Title: Cationic metabolites in plasma of young, aged, normal-diet and high-fat-diet C57BL/6 mice

Capillary electrophoresis time-of-flight mass spectrometry was used to measure the cationic panel of plasma metabolites (amino acids, amines and related compounds) in C57BL/6 mice. One comparison set young mice (7–16 weeks) against aged mice (over 100 weeks); the other set mice on a normal chow diet against mice fed a high-fat diet for two months. Young and normal-diet mice are independent cohorts, so each contrast should be read within its own pair.

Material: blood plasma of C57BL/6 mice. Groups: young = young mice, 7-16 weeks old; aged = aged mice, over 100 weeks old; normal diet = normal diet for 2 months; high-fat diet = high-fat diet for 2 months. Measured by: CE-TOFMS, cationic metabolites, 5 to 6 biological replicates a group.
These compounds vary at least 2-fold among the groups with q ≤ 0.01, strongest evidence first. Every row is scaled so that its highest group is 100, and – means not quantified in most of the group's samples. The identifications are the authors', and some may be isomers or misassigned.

Trimethylamine N-oxide: young = 89, aged = 21, normal diet = 100, high-fat diet = 8; 2-Aminoadipic acid: young = 48, aged = 39, normal diet = 57, high-fat diet = 100; gamma-Butyrobetaine: young = 58, aged = 100, normal diet = 68, high-fat diet = 34; Tyrosine: young = 82, aged = 45, normal diet = 88, high-fat diet = 100; Aspartic acid: young = 52, aged = 47, normal diet = 76, high-fat diet = 100.

Trimethylamine N-oxide, formed in the liver from trimethylamine that gut bacteria release from dietary choline and carnitine, is sharply lower in high-fat-fed and aged mice; high-fat diets are usually purified formulations that differ from chow in more than fat, which may contribute. The carnitine precursor gamma-butyrobetaine is highest in aged plasma, while 2-aminoadipic acid, a lysine breakdown product, together with tyrosine and aspartate, is highest under the high-fat diet.